Proteins in human abdominal drain fluid over the first five days after colorectal surgery, with and without anastomotic leakage (rows 1–147 of 294)

Abdominal drains are placed during bowel surgery and collect peritoneal fluid, which mixes plasma-derived proteins, wound exudate and material released by healing tissue and immune cells. Drain fluid was sampled daily from postoperative day 1 to 5 in patients who later did or did not develop an anastomotic leak, where the surgical join in the bowel fails and intestinal contents escape into the abdomen. Each group pairs leak status with one postoperative day.

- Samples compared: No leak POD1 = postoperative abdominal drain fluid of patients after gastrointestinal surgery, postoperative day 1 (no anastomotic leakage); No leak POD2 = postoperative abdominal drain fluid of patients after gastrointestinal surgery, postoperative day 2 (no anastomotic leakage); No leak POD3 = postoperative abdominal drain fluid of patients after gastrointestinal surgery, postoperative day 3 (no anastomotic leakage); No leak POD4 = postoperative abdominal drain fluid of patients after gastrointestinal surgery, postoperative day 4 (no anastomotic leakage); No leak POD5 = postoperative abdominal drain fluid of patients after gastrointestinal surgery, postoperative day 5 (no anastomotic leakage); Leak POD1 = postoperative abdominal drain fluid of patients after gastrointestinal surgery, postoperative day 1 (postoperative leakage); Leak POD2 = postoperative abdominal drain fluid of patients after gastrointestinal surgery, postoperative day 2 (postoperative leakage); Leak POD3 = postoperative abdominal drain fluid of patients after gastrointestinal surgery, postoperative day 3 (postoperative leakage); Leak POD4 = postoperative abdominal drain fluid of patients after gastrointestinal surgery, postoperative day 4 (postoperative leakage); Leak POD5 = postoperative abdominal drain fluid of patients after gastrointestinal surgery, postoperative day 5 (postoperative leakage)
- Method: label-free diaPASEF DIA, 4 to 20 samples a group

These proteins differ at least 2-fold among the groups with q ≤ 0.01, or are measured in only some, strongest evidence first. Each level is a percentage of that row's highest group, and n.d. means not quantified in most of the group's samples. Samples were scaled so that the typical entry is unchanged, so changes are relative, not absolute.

Gene	No leak POD1	No leak POD2	No leak POD3	No leak POD4	No leak POD5	Leak POD1	Leak POD2	Leak POD3	Leak POD4	Leak POD5
COL3A1	8	36	78	100	81	8	34	65	69	33
COL1A1	12	45	87	100	90	8	42	66	89	42
COL1A2	13	46	83	100	91	12	41	65	75	37
CD163	36	69	86	100	93	22	40	46	57	48
VSIG4	19	60	100	92	77	22	48	54	95	68
BTD	54	69	97	100	91	23	26	27	27	31
PLTP	25	55	91	100	76	22	50	55	70	51
CD248	28	51	84	100	96	28	43	56	69	38
CD44	72	90	100	100	94	36	50	43	51	35
FCGBP	29	53	100	97	82	27	39	51	70	74
CPN2	46	61	86	100	80	25	30	27	35	35
POSTN	27	42	73	97	100	35	48	46	87	58
EFEMP1	32	62	89	100	78	21	47	51	58	72
COL6A1	31	63	93	100	72	26	57	65	70	54
EPX	9	10	33	73	84	12	18	36	66	100
PCOLCE	32	58	84	100	83	30	53	58	76	57
SERPINA3	29	68	100	95	72	20	41	53	57	26
CCL18	42	57	89	100	99	22	35	57	63	86
PRG2	24	30	48	74	100	21	26	44	46	57
TGFBI	31	51	73	88	100	30	45	44	70	40
AHSG	61	75	100	98	81	29	35	35	26	46
PI16	54	77	88	100	91	23	41	36	41	74
CSF1R	31	61	76	100	88	29	44	42	51	37
LGALS3BP	42	54	80	100	74	24	34	31	55	38
CKM	100	70	31	29	24	58	49	18	12	35
FGA	21	51	75	100	70	26	45	60	75	47
ECM1	44	59	88	100	78	28	57	58	65	67
CDH1	74	100	91	81	56	37	37	30	34	29
TPM3	100	78	78	62	56	36	39	26	28	23
CDH5	76	78	100	97	83	35	33	33	45	31
BLVRB	38	26	15	13	10	100	47	31	22	32
SNCA	44	38	21	21	10	100	77	49	27	18
STOM	56	34	30	18	27	100	99	73	65	28
VCAM1	58	76	94	100	87	35	53	50	56	45
SLC4A1	39	29	20	17	10	100	71	27	23	24
TPM1	100	98	98	78	55	74	44	37	38	12
C1RL	51	68	89	100	89	30	44	53	56	50
SERPINA6	53	68	99	100	85	35	41	35	45	52
CA3	68	55	32	27	22	100	70	41	32	54
COL5A1	n.d.	41	64	92	100	n.d.	35	52	61	40
FSTL1	37	59	79	100	68	30	41	46	58	61
SFRP4	35	n.d.	51	77	100	n.d.	17	39	44	18
PROZ	48	55	93	100	84	38	34	29	28	75
MMP2	33	57	85	100	66	38	61	58	65	56
CA2	41	32	19	21	12	100	55	38	30	37
TNC	31	61	80	100	84	41	46	47	61	43
SERPINA1	36	72	92	100	70	29	54	62	75	46
PRDX2	39	29	18	15	13	100	53	37	25	34
SLC2A1	45	31	23	24	16	98	100	53	35	26
PRDX6	47	36	23	23	19	100	55	45	29	51
CP	61	84	97	100	90	30	49	44	51	47
PON1	61	74	100	89	75	30	34	36	29	49
CAT	56	39	29	26	23	100	56	45	50	43
RAP2B	56	49	35	n.d.	33	100	100	63	31	57
SELENBP1	47	38	24	22	18	100	49	42	36	54
HP/HPR	29	48	79	100	93	22	47	68	74	69
CTSB	45	92	100	79	58	42	87	66	66	47
SPTA1	42	37	25	22	15	100	75	40	24	25
SERPINF2	48	71	85	100	78	27	47	36	62	48
C1S	46	61	83	100	79	36	45	50	62	47
ORM1	37	62	100	91	85	32	50	54	49	42
PEBP1	63	46	35	33	36	100	64	56	59	60
CA1	42	36	19	18	12	100	56	35	30	48
HBA1	38	45	23	26	13	100	70	48	36	47
ANK1	42	35	25	20	13	100	81	35	27	67
ATRN	66	77	99	100	98	37	52	45	55	62
GPS1	28	29	23	n.d.	19	49	100	29	34	23
CRP	34	67	100	55	47	23	74	71	70	39
CNDP1	69	75	97	100	77	37	44	28	32	48
C4BPB	52	68	97	98	100	35	38	39	39	56
SPTB	41	34	26	23	15	100	73	29	26	25
FGG	31	62	78	97	100	33	51	58	65	57
HBD	48	41	22	22	14	100	66	44	44	43
RNASE1	29	63	90	100	81	24	47	67	63	60
RNASE2	39	29	45	100	100	25	36	47	77	53
COL5A2	n.d.	34	58	77	100	n.d.	23	44	39	74
GCLM	58	46	41	32	33	100	90	66	42	54
HTRA1	35	64	90	100	79	52	69	60	64	58
BPGM	44	36	19	24	19	100	48	36	24	40
IGFBP6	28	66	83	100	74	29	49	60	85	79
LYVE1	43	72	85	100	97	40	62	67	93	91
LAMC1	54	86	100	99	84	39	55	52	68	53
OAF	39	63	87	100	78	37	47	49	75	48
EPB42	40	28	23	17	16	100	69	36	29	62
PROS1	51	69	90	100	81	34	38	49	43	59
HAGH	49	42	27	28	20	100	66	51	52	48
GPLD1	75	78	93	100	78	46	47	38	39	51
FGB	32	69	76	99	100	41	62	68	67	65
CLC	27	23	50	100	96	26	29	63	94	71
MDH1	81	56	45	40	44	100	54	57	57	62
RAB5B	66	43	33	31	n.d.	78	99	100	36	42
RPIA	57	46	39	34	30	100	58	45	60	49
C9	35	59	86	100	87	30	51	55	75	50
PRG4	49	93	100	99	87	41	74	74	70	77
VCP	64	56	43	33	34	100	62	60	52	43
LRP1	62	83	98	100	78	52	67	59	71	42
JCHAIN	45	57	91	100	91	33	49	44	52	50
CYBB	64	27	25	21	44	44	31	100	61	14
PNP	52	38	32	31	32	100	53	46	43	43
CFHR1	44	59	78	87	100	30	40	36	52	44
C1R	50	60	84	100	77	41	49	58	69	55
CPN1	43	61	95	100	85	39	56	70	68	65
MPP1	51	42	27	28	26	100	58	52	35	35
IGLC3	54	92	81	100	83	38	59	73	18	93
EPB41	46	34	29	26	20	100	81	35	33	31
FBLN1	64	86	91	100	89	42	67	51	53	69
CFHR4	48	49	85	100	72	29	40	33	46	32
ALAD	43	36	25	33	19	100	61	47	35	40
ADH1B	100	47	47	43	27	69	51	44	n.d.	73
ALPL	34	n.d.	32	n.d.	44	51	62	100	56	38
HPRT1	64	44	34	34	34	100	51	62	59	47
MYO15B	44	72	93	100	96	42	56	61	61	63
MXRA5	n.d.	47	73	77	93	n.d.	49	53	62	100
HPX	54	82	83	100	88	36	48	53	68	60
HABP2	45	56	85	100	74	33	49	58	71	46
BPI	64	40	22	31	37	52	47	39	100	26
USP14	61	43	31	34	28	100	50	50	42	43
HRG	54	65	79	100	84	38	51	53	43	46
UBE2N	57	44	36	41	40	100	59	74	48	56
SERPINA7	49	61	82	100	73	38	56	48	68	60
PADI2	63	39	36	n.d.	56	61	52	100	59	47
OLA1	51	50	38	50	33	100	63	50	52	34
NRP1	44	68	92	100	82	41	55	71	68	66
QSOX1	48	71	89	100	79	45	62	62	79	70
APOC3	66	56	80	85	100	50	45	34	37	73
PRPSAP2	35	36	n.d.	n.d.	n.d.	55	100	43	27	24
SH3BGRL	64	60	49	49	50	94	87	100	63	83
CAND1	68	59	44	43	39	100	71	58	49	52
TKFC	61	46	39	42	39	100	62	61	74	50
PAFAH1B3	55	40	37	35	30	100	65	58	35	29
ORM2	49	68	97	100	90	40	47	54	53	54
FKBP1A	55	41	37	37	28	100	65	54	69	73
AK1	43	40	27	27	22	100	51	48	34	44
DMTN	38	36	33	32	n.d.	99	100	71	55	64
SPARC	56	46	62	100	98	n.d.	n.d.	n.d.	42	47
H2BC26	43	34	37	28	38	56	34	84	100	n.d.
H1-0	72	48	32	28	41	50	49	100	62	87
ST13	59	52	37	39	33	100	56	55	34	65
SAA4	42	61	82	100	94	42	60	56	63	82
ACAT2	51	57	48	42	40	85	100	57	45	36
CCT4	61	55	44	53	37	100	81	64	66	62
FLOT1	47	39	38	37	46	78	100	69	58	52
MASP2	43	57	100	97	78	38	46	55	63	55
ALDH1A1	61	47	36	34	30	100	70	61	43	49
PON3	55	74	94	100	87	44	49	45	35	62
BLVRA	73	50	39	37	37	100	53	62	68	53
EIF5A	56	45	40	38	33	100	67	44	50	49

In patients without leakage, collagens (types I, III and VI), periostin and procollagen C-endopeptidase enhancer rise steadily to peak around day 4, a sign of early wound repair. The same matrix proteins climb less in leak patients, and the endothelial cadherin CDH5 and epithelial E-cadherin stay lower on every day. Eosinophil granule proteins such as eosinophil peroxidase increase later in the course, while muscle creatine kinase is highest on day 1, likely from tissue cut during the operation.